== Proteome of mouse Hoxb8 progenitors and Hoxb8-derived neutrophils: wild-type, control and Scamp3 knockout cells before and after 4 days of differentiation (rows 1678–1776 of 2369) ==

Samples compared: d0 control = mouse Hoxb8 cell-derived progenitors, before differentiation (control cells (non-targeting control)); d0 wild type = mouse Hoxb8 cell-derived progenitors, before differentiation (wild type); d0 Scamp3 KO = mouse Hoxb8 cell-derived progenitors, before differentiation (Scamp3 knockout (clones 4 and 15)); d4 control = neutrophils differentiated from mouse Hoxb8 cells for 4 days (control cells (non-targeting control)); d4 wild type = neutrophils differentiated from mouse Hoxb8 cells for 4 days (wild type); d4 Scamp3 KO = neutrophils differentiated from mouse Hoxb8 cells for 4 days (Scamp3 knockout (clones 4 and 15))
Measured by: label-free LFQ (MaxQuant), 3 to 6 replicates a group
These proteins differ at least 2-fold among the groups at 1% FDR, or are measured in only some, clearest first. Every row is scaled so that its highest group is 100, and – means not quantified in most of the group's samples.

{"symbol": "Ndufv2", "protein": "NADH dehydrogenase [ubiquinone] flavoprotein 2, mitochondrial", "d0 control": 86, "d0 wild type": 58, "d0 Scamp3 KO": 100, "d4 control": 41, "d4 wild type": 28, "d4 Scamp3 KO": 78}
{"symbol": "Orc3", "protein": "Origin recognition complex subunit 3", "d0 control": 100, "d0 wild type": 73, "d0 Scamp3 KO": 87, "d4 control": 67, "d4 wild type": 36, "d4 Scamp3 KO": 66}
{"symbol": "Camp", "protein": "Cathelicidin antimicrobial peptide", "d0 control": "–", "d0 wild type": "–", "d0 Scamp3 KO": "–", "d4 control": 100, "d4 wild type": 63, "d4 Scamp3 KO": 36}
{"symbol": "Syf2", "protein": "Pre-mRNA-splicing factor SYF2", "d0 control": 80, "d0 wild type": 100, "d0 Scamp3 KO": 88, "d4 control": 37, "d4 wild type": 37, "d4 Scamp3 KO": 38}
{"symbol": "Hmgb2", "protein": "High mobility group protein B2", "d0 control": 42, "d0 wild type": 52, "d0 Scamp3 KO": 35, "d4 control": 86, "d4 wild type": 100, "d4 Scamp3 KO": 79}
{"symbol": "Pdcd5", "protein": "Programmed cell death protein 5", "d0 control": 88, "d0 wild type": 99, "d0 Scamp3 KO": 100, "d4 control": 49, "d4 wild type": 75, "d4 Scamp3 KO": 51}
{"symbol": "Rassf4", "protein": "Ras association domain-containing protein 4", "d0 control": 77, "d0 wild type": 80, "d0 Scamp3 KO": 100, "d4 control": 33, "d4 wild type": "–", "d4 Scamp3 KO": 79}
{"symbol": "Cks2", "protein": "Cyclin-dependent kinases regulatory subunit 2", "d0 control": 100, "d0 wild type": 84, "d0 Scamp3 KO": 85, "d4 control": "–", "d4 wild type": 42, "d4 Scamp3 KO": 36}
{"symbol": "Abcf3", "protein": "ATP-binding cassette sub-family F member 3", "d0 control": 54, "d0 wild type": 47, "d0 Scamp3 KO": 55, "d4 control": 77, "d4 wild type": 46, "d4 Scamp3 KO": 100}
{"symbol": "Lamtor2", "protein": "Ragulator complex protein LAMTOR2", "d0 control": 42, "d0 wild type": 43, "d0 Scamp3 KO": 53, "d4 control": 78, "d4 wild type": 100, "d4 Scamp3 KO": 87}
{"symbol": "Hint2", "protein": "Adenosine 5'-monophosphoramidase HINT2", "d0 control": 65, "d0 wild type": 76, "d0 Scamp3 KO": 100, "d4 control": 36, "d4 wild type": 52, "d4 Scamp3 KO": 65}
{"symbol": "Cndp2", "protein": "Cytosolic non-specific dipeptidase", "d0 control": 41, "d0 wild type": 59, "d0 Scamp3 KO": 48, "d4 control": 82, "d4 wild type": 100, "d4 Scamp3 KO": 86}
{"symbol": "Coro7", "protein": "Coronin-7", "d0 control": 36, "d0 wild type": 64, "d0 Scamp3 KO": 42, "d4 control": 76, "d4 wild type": 100, "d4 Scamp3 KO": 75}
{"symbol": "Exosc1", "protein": "Exosome complex component CSL4", "d0 control": 94, "d0 wild type": 100, "d0 Scamp3 KO": 91, "d4 control": "–", "d4 wild type": 36, "d4 Scamp3 KO": 53}
{"symbol": "B3GNT2", "protein": "N-acetyllactosaminide beta-1,3-N-acetylglucosaminyltransferase 2", "d0 control": "–", "d0 wild type": 26, "d0 Scamp3 KO": "–", "d4 control": 100, "d4 wild type": 54, "d4 Scamp3 KO": 64}
{"symbol": "Ripor2", "protein": "Rho family-interacting cell polarization regulator 2", "d0 control": 33, "d0 wild type": "–", "d0 Scamp3 KO": 40, "d4 control": 100, "d4 wild type": 74, "d4 Scamp3 KO": 89}
{"symbol": "Ap1m1", "protein": "AP-1 complex subunit mu-1", "d0 control": 43, "d0 wild type": 53, "d0 Scamp3 KO": 52, "d4 control": 91, "d4 wild type": 100, "d4 Scamp3 KO": 85}
{"symbol": "Dok2", "protein": "Docking protein 2", "d0 control": 35, "d0 wild type": 51, "d0 Scamp3 KO": 49, "d4 control": 100, "d4 wild type": 89, "d4 Scamp3 KO": 65}
{"symbol": "Aldh16a1", "protein": "Aldehyde dehydrogenase family 16 member A1", "d0 control": 42, "d0 wild type": 61, "d0 Scamp3 KO": 52, "d4 control": 82, "d4 wild type": 100, "d4 Scamp3 KO": 69}
{"symbol": "Lin7c", "protein": "Protein lin-7 homolog C", "d0 control": 90, "d0 wild type": 88, "d0 Scamp3 KO": 100, "d4 control": 41, "d4 wild type": 43, "d4 Scamp3 KO": "–"}
{"symbol": "Glrx5", "protein": "Glutaredoxin-related protein 5, mitochondrial", "d0 control": 100, "d0 wild type": 76, "d0 Scamp3 KO": 72, "d4 control": 36, "d4 wild type": 56, "d4 Scamp3 KO": 43}
{"symbol": "Asl", "protein": "Argininosuccinate lyase", "d0 control": 51, "d0 wild type": 44, "d0 Scamp3 KO": 51, "d4 control": 90, "d4 wild type": 100, "d4 Scamp3 KO": 92}
{"symbol": "Agfg2", "protein": "Arf-GAP domain and FG repeat-containing protein 2", "d0 control": 33, "d0 wild type": 53, "d0 Scamp3 KO": 45, "d4 control": 89, "d4 wild type": 100, "d4 Scamp3 KO": 72}
{"symbol": "Nme4", "protein": "Nucleoside diphosphate kinase, mitochondrial", "d0 control": 100, "d0 wild type": 88, "d0 Scamp3 KO": 69, "d4 control": 67, "d4 wild type": 54, "d4 Scamp3 KO": 35}
{"symbol": "Itfg1", "protein": "T-cell immunomodulatory protein", "d0 control": 55, "d0 wild type": 54, "d0 Scamp3 KO": 43, "d4 control": 78, "d4 wild type": "–", "d4 Scamp3 KO": 100}
{"symbol": "Mrpl28", "protein": "Large ribosomal subunit protein bL28m", "d0 control": 100, "d0 wild type": 83, "d0 Scamp3 KO": 77, "d4 control": 41, "d4 wild type": 50, "d4 Scamp3 KO": 46}
{"symbol": "Cdkn2d", "protein": "Cyclin-dependent kinase 4 inhibitor D", "d0 control": 37, "d0 wild type": 48, "d0 Scamp3 KO": 44, "d4 control": 87, "d4 wild type": 100, "d4 Scamp3 KO": 66}
{"symbol": "Dnaja3", "protein": "DnaJ homolog subfamily A member 3, mitochondrial", "d0 control": 94, "d0 wild type": 100, "d0 Scamp3 KO": 97, "d4 control": 69, "d4 wild type": 44, "d4 Scamp3 KO": 72}
{"symbol": "Rpl17", "protein": "Large ribosomal subunit protein uL22", "d0 control": 100, "d0 wild type": 90, "d0 Scamp3 KO": 96, "d4 control": 51, "d4 wild type": 48, "d4 Scamp3 KO": 48}
{"symbol": "Ctc1", "protein": "CST complex subunit CTC1", "d0 control": 68, "d0 wild type": 100, "d0 Scamp3 KO": 81, "d4 control": "–", "d4 wild type": "–", "d4 Scamp3 KO": 37}
{"symbol": "Cert1", "protein": "Ceramide transfer protein", "d0 control": 42, "d0 wild type": 48, "d0 Scamp3 KO": 50, "d4 control": 87, "d4 wild type": 100, "d4 Scamp3 KO": 67}
{"symbol": "Smndc1", "protein": "Survival of motor neuron-related-splicing factor 30", "d0 control": 87, "d0 wild type": 93, "d0 Scamp3 KO": 100, "d4 control": 58, "d4 wild type": 66, "d4 Scamp3 KO": 43}
{"symbol": "St14", "protein": "Suppressor of tumorigenicity 14 protein homolog", "d0 control": 44, "d0 wild type": 52, "d0 Scamp3 KO": 58, "d4 control": 86, "d4 wild type": 96, "d4 Scamp3 KO": 100}
{"symbol": "Slco4a1", "protein": "Solute carrier organic anion transporter family member 4A1", "d0 control": "–", "d0 wild type": 39, "d0 Scamp3 KO": "–", "d4 control": 88, "d4 wild type": 64, "d4 Scamp3 KO": 100}
{"symbol": "Skp1", "protein": "S-phase kinase-associated protein 1", "d0 control": 85, "d0 wild type": 88, "d0 Scamp3 KO": 100, "d4 control": 52, "d4 wild type": 62, "d4 Scamp3 KO": 47}
{"symbol": "Nfkb1", "protein": "Nuclear factor NF-kappa-B p105 subunit", "d0 control": 44, "d0 wild type": 49, "d0 Scamp3 KO": 48, "d4 control": 78, "d4 wild type": 90, "d4 Scamp3 KO": 100}
{"symbol": "Mrpl3", "protein": "Large ribosomal subunit protein uL3m", "d0 control": 100, "d0 wild type": 96, "d0 Scamp3 KO": 89, "d4 control": 42, "d4 wild type": 38, "d4 Scamp3 KO": 48}
{"symbol": "Mix23", "protein": "Protein MIX23", "d0 control": 79, "d0 wild type": 78, "d0 Scamp3 KO": 100, "d4 control": 42, "d4 wild type": 63, "d4 Scamp3 KO": 41}
{"symbol": "Ubp1", "protein": "Upstream-binding protein 1", "d0 control": 52, "d0 wild type": 44, "d0 Scamp3 KO": 53, "d4 control": 93, "d4 wild type": 99, "d4 Scamp3 KO": 100}
{"symbol": "Iws1", "protein": "Protein IWS1 homolog", "d0 control": 100, "d0 wild type": 88, "d0 Scamp3 KO": 96, "d4 control": 56, "d4 wild type": 66, "d4 Scamp3 KO": 37}
{"symbol": "Nudt16l1", "protein": "Tudor-interacting repair regulator protein", "d0 control": 100, "d0 wild type": 93, "d0 Scamp3 KO": 100, "d4 control": 35, "d4 wild type": "–", "d4 Scamp3 KO": 35}
{"symbol": "Bst1", "protein": "ADP-ribosyl cyclase/cyclic ADP-ribose hydrolase 2", "d0 control": "–", "d0 wild type": "–", "d0 Scamp3 KO": "–", "d4 control": 50, "d4 wild type": 100, "d4 Scamp3 KO": 53}
{"symbol": "Paf1", "protein": "RNA polymerase II-associated factor 1 homolog", "d0 control": 100, "d0 wild type": 90, "d0 Scamp3 KO": 93, "d4 control": 50, "d4 wild type": 65, "d4 Scamp3 KO": 50}
{"symbol": "Smarcd1", "protein": "SWI/SNF-related matrix-associated actin-dependent regulator of chromatin subfamily D member 1", "d0 control": 100, "d0 wild type": 95, "d0 Scamp3 KO": 94, "d4 control": "–", "d4 wild type": 44, "d4 Scamp3 KO": 48}
{"symbol": "Ceacam1/Ceacam2", "protein": "Cell adhesion molecule CEACAM1", "d0 control": "–", "d0 wild type": "–", "d0 Scamp3 KO": "–", "d4 control": 100, "d4 wild type": 81, "d4 Scamp3 KO": 48}
{"symbol": "Znf207", "protein": "BUB3-interacting and GLEBS motif-containing protein ZNF207", "d0 control": 100, "d0 wild type": 81, "d0 Scamp3 KO": 85, "d4 control": 54, "d4 wild type": 51, "d4 Scamp3 KO": 49}
{"symbol": "Ldhb", "protein": "L-lactate dehydrogenase B chain", "d0 control": 19, "d0 wild type": "–", "d0 Scamp3 KO": "–", "d4 control": 56, "d4 wild type": 30, "d4 Scamp3 KO": 100}
{"symbol": "Mre11", "protein": "Double-strand break repair protein MRE11", "d0 control": 100, "d0 wild type": 92, "d0 Scamp3 KO": 97, "d4 control": 59, "d4 wild type": 44, "d4 Scamp3 KO": 47}
{"symbol": "Ndufb6", "protein": "NADH dehydrogenase [ubiquinone] 1 beta subcomplex subunit 6", "d0 control": 80, "d0 wild type": 56, "d0 Scamp3 KO": 78, "d4 control": 82, "d4 wild type": 34, "d4 Scamp3 KO": 100}
{"symbol": "Pik3cd", "protein": "Phosphatidylinositol 4,5-bisphosphate 3-kinase catalytic subunit delta isoform", "d0 control": 48, "d0 wild type": 50, "d0 Scamp3 KO": 54, "d4 control": 100, "d4 wild type": 91, "d4 Scamp3 KO": 79}
{"symbol": "Med30", "protein": "Mediator of RNA polymerase II transcription subunit 30", "d0 control": 89, "d0 wild type": 68, "d0 Scamp3 KO": 100, "d4 control": "–", "d4 wild type": 35, "d4 Scamp3 KO": 38}
{"symbol": "Arhgef18", "protein": "Rho guanine nucleotide exchange factor 18", "d0 control": 42, "d0 wild type": 39, "d0 Scamp3 KO": 46, "d4 control": 66, "d4 wild type": 100, "d4 Scamp3 KO": 87}
{"symbol": "Ndufa2", "protein": "NADH dehydrogenase [ubiquinone] 1 alpha subcomplex subunit 2", "d0 control": 88, "d0 wild type": 55, "d0 Scamp3 KO": 100, "d4 control": 37, "d4 wild type": 29, "d4 Scamp3 KO": 53}
{"symbol": "H1-1", "protein": "Histone H1.1", "d0 control": 39, "d0 wild type": 71, "d0 Scamp3 KO": 81, "d4 control": 65, "d4 wild type": 67, "d4 Scamp3 KO": 100}
{"symbol": "Golm1", "protein": "Golgi membrane protein 1", "d0 control": 62, "d0 wild type": 100, "d0 Scamp3 KO": 65, "d4 control": 75, "d4 wild type": 31, "d4 Scamp3 KO": 43}
{"symbol": "Def6", "protein": "Differentially expressed in FDCP 6", "d0 control": 50, "d0 wild type": 49, "d0 Scamp3 KO": 51, "d4 control": 91, "d4 wild type": 100, "d4 Scamp3 KO": 92}
{"symbol": "Rnps1", "protein": "RNA-binding protein with serine-rich domain 1", "d0 control": 100, "d0 wild type": 90, "d0 Scamp3 KO": 86, "d4 control": 58, "d4 wild type": 60, "d4 Scamp3 KO": 48}
{"symbol": "Sntb2", "protein": "Beta-2-syntrophin", "d0 control": "–", "d0 wild type": "–", "d0 Scamp3 KO": 37, "d4 control": 76, "d4 wild type": 75, "d4 Scamp3 KO": 100}
{"symbol": "Cd81", "protein": "CD81 antigen", "d0 control": 35, "d0 wild type": 100, "d0 Scamp3 KO": 86, "d4 control": "–", "d4 wild type": "–", "d4 Scamp3 KO": 80}
{"symbol": "Gtf3c4", "protein": "General transcription factor 3C polypeptide 4", "d0 control": 83, "d0 wild type": 100, "d0 Scamp3 KO": 90, "d4 control": 54, "d4 wild type": 45, "d4 Scamp3 KO": 58}
{"symbol": "Ikbke", "protein": "Inhibitor of nuclear factor kappa-B kinase subunit epsilon", "d0 control": 35, "d0 wild type": 32, "d0 Scamp3 KO": 40, "d4 control": "–", "d4 wild type": 46, "d4 Scamp3 KO": 100}
{"symbol": "Stau1", "protein": "Double-stranded RNA-binding protein Staufen homolog 1", "d0 control": 100, "d0 wild type": 97, "d0 Scamp3 KO": 97, "d4 control": 38, "d4 wild type": 43, "d4 Scamp3 KO": 54}
{"symbol": "Ppa1", "protein": "Inorganic pyrophosphatase", "d0 control": 99, "d0 wild type": 100, "d0 Scamp3 KO": 93, "d4 control": 52, "d4 wild type": 72, "d4 Scamp3 KO": 49}
{"symbol": "Mrrf", "protein": "Ribosome-recycling factor, mitochondrial", "d0 control": 75, "d0 wild type": 68, "d0 Scamp3 KO": 100, "d4 control": 70, "d4 wild type": 39, "d4 Scamp3 KO": 47}
{"symbol": "Sbf1", "protein": "Myotubularin-related protein 5", "d0 control": 42, "d0 wild type": 45, "d0 Scamp3 KO": 56, "d4 control": 73, "d4 wild type": 100, "d4 Scamp3 KO": 90}
{"symbol": "Mrps23", "protein": "Small ribosomal subunit protein mS23", "d0 control": 98, "d0 wild type": 100, "d0 Scamp3 KO": 99, "d4 control": 58, "d4 wild type": 43, "d4 Scamp3 KO": 73}
{"symbol": "Marf1", "protein": "Meiosis regulator and mRNA stability factor 1", "d0 control": 45, "d0 wild type": 59, "d0 Scamp3 KO": 53, "d4 control": 99, "d4 wild type": 78, "d4 Scamp3 KO": 100}
{"symbol": "Akr7a2", "protein": "Aflatoxin B1 aldehyde reductase member 2", "d0 control": 82, "d0 wild type": 100, "d0 Scamp3 KO": 80, "d4 control": 47, "d4 wild type": 67, "d4 Scamp3 KO": 47}
{"symbol": "Nat2", "protein": "Arylamine N-acetyltransferase 2", "d0 control": 47, "d0 wild type": 45, "d0 Scamp3 KO": 51, "d4 control": 87, "d4 wild type": 88, "d4 Scamp3 KO": 100}
{"symbol": "Imp4", "protein": "U3 small nucleolar ribonucleoprotein protein IMP4", "d0 control": 100, "d0 wild type": 84, "d0 Scamp3 KO": 89, "d4 control": "–", "d4 wild type": 35, "d4 Scamp3 KO": 39}
{"symbol": "Urm1", "protein": "Ubiquitin-related modifier 1", "d0 control": 99, "d0 wild type": 96, "d0 Scamp3 KO": 100, "d4 control": "–", "d4 wild type": 41, "d4 Scamp3 KO": 41}
{"symbol": "Hprt1", "protein": "Hypoxanthine-guanine phosphoribosyltransferase", "d0 control": 39, "d0 wild type": 48, "d0 Scamp3 KO": 47, "d4 control": 71, "d4 wild type": 100, "d4 Scamp3 KO": 70}
{"symbol": "Rint1", "protein": "RAD50-interacting protein 1", "d0 control": 40, "d0 wild type": 44, "d0 Scamp3 KO": 37, "d4 control": "–", "d4 wild type": "–", "d4 Scamp3 KO": 100}
{"symbol": "Mad2l1", "protein": "Mitotic spindle assembly checkpoint protein MAD2A", "d0 control": 68, "d0 wild type": 92, "d0 Scamp3 KO": 100, "d4 control": 39, "d4 wild type": 34, "d4 Scamp3 KO": 48}
{"symbol": "Cwc15", "protein": "Spliceosome-associated protein CWC15 homolog", "d0 control": 99, "d0 wild type": 86, "d0 Scamp3 KO": 100, "d4 control": 39, "d4 wild type": 38, "d4 Scamp3 KO": 48}
{"symbol": "Fam50a", "protein": "Protein FAM50A", "d0 control": 87, "d0 wild type": 100, "d0 Scamp3 KO": 99, "d4 control": 54, "d4 wild type": 65, "d4 Scamp3 KO": 49}
{"symbol": "Ak2", "protein": "Adenylate kinase 2, mitochondrial", "d0 control": 94, "d0 wild type": 100, "d0 Scamp3 KO": 93, "d4 control": 51, "d4 wild type": 71, "d4 Scamp3 KO": 44}
{"symbol": "Pdxk", "protein": "Pyridoxal kinase", "d0 control": 88, "d0 wild type": 88, "d0 Scamp3 KO": 100, "d4 control": 34, "d4 wild type": 75, "d4 Scamp3 KO": 49}
{"symbol": "Prdx6", "protein": "Peroxiredoxin-6", "d0 control": 56, "d0 wild type": 43, "d0 Scamp3 KO": 46, "d4 control": 75, "d4 wild type": 100, "d4 Scamp3 KO": 70}
{"symbol": "Tomm40", "protein": "Mitochondrial import receptor subunit TOM40 homolog", "d0 control": 38, "d0 wild type": 40, "d0 Scamp3 KO": 45, "d4 control": 92, "d4 wild type": 57, "d4 Scamp3 KO": 100}
{"symbol": "Hspa8", "protein": "Heat shock cognate 71 kDa protein", "d0 control": 96, "d0 wild type": 88, "d0 Scamp3 KO": 100, "d4 control": 68, "d4 wild type": 71, "d4 Scamp3 KO": 49}
{"symbol": "Hp1bp3", "protein": "Heterochromatin protein 1-binding protein 3", "d0 control": 49, "d0 wild type": 62, "d0 Scamp3 KO": 59, "d4 control": 80, "d4 wild type": 98, "d4 Scamp3 KO": 100}
{"symbol": "Vars1", "protein": "Valine--tRNA ligase", "d0 control": 100, "d0 wild type": 86, "d0 Scamp3 KO": 83, "d4 control": 60, "d4 wild type": 67, "d4 Scamp3 KO": 50}
{"symbol": "Ciapin1", "protein": "Anamorsin", "d0 control": 80, "d0 wild type": 98, "d0 Scamp3 KO": 100, "d4 control": 46, "d4 wild type": 74, "d4 Scamp3 KO": 50}
{"symbol": "Exosc9", "protein": "Exosome complex component RRP45", "d0 control": 85, "d0 wild type": 71, "d0 Scamp3 KO": 100, "d4 control": 28, "d4 wild type": "–", "d4 Scamp3 KO": "–"}
{"symbol": "Anks1a", "protein": "Ankyrin repeat and SAM domain-containing protein 1A", "d0 control": 100, "d0 wild type": 77, "d0 Scamp3 KO": 73, "d4 control": 37, "d4 wild type": 37, "d4 Scamp3 KO": 33}
{"symbol": "Pex14", "protein": "Peroxisomal membrane protein PEX14", "d0 control": 91, "d0 wild type": 82, "d0 Scamp3 KO": 100, "d4 control": 40, "d4 wild type": 41, "d4 Scamp3 KO": 73}
{"symbol": "Scarb2", "protein": "Lysosome membrane protein 2", "d0 control": 58, "d0 wild type": 41, "d0 Scamp3 KO": 40, "d4 control": 100, "d4 wild type": 71, "d4 Scamp3 KO": 50}
{"symbol": "Wipi1", "protein": "WD repeat domain phosphoinositide-interacting protein 1", "d0 control": "–", "d0 wild type": "–", "d0 Scamp3 KO": 33, "d4 control": 81, "d4 wild type": 100, "d4 Scamp3 KO": 59}
{"symbol": "Lrg1", "protein": "Leucine-rich HEV glycoprotein", "d0 control": "–", "d0 wild type": "–", "d0 Scamp3 KO": "–", "d4 control": 100, "d4 wild type": 90, "d4 Scamp3 KO": 35}
{"symbol": "Capza2", "protein": "F-actin-capping protein subunit alpha-2", "d0 control": 45, "d0 wild type": 48, "d0 Scamp3 KO": 45, "d4 control": 84, "d4 wild type": 100, "d4 Scamp3 KO": 69}
{"symbol": "Fryl", "protein": "FRY like transcription coactivator", "d0 control": 37, "d0 wild type": 65, "d0 Scamp3 KO": 36, "d4 control": 65, "d4 wild type": 100, "d4 Scamp3 KO": 61}
{"symbol": "Ddb1", "protein": "DNA damage-binding protein 1", "d0 control": 77, "d0 wild type": 100, "d0 Scamp3 KO": 95, "d4 control": 60, "d4 wild type": 57, "d4 Scamp3 KO": 45}
{"symbol": "Dido1", "protein": "Death-inducer obliterator 1", "d0 control": 100, "d0 wild type": 100, "d0 Scamp3 KO": 84, "d4 control": 45, "d4 wild type": 59, "d4 Scamp3 KO": 46}
{"symbol": "Pde6d", "protein": "Retinal rod rhodopsin-sensitive cGMP 3',5'-cyclic phosphodiesterase subunit delta", "d0 control": 48, "d0 wild type": 47, "d0 Scamp3 KO": 39, "d4 control": 100, "d4 wild type": 97, "d4 Scamp3 KO": 65}
{"symbol": "Etf1", "protein": "Eukaryotic peptide chain release factor subunit 1", "d0 control": 75, "d0 wild type": 95, "d0 Scamp3 KO": 100, "d4 control": 53, "d4 wild type": 61, "d4 Scamp3 KO": 42}
{"symbol": "Skic3", "protein": "Superkiller complex protein 3", "d0 control": 67, "d0 wild type": 100, "d0 Scamp3 KO": 85, "d4 control": 49, "d4 wild type": 42, "d4 Scamp3 KO": 40}
{"symbol": "Gpaa1", "protein": "GPI-anchor transamidase component GPAA1", "d0 control": 41, "d0 wild type": 51, "d0 Scamp3 KO": 41, "d4 control": 90, "d4 wild type": 50, "d4 Scamp3 KO": 100}
{"symbol": "Ctu2", "protein": "Cytoplasmic tRNA 2-thiolation protein 2", "d0 control": 85, "d0 wild type": 95, "d0 Scamp3 KO": 100, "d4 control": 42, "d4 wild type": 52, "d4 Scamp3 KO": 61}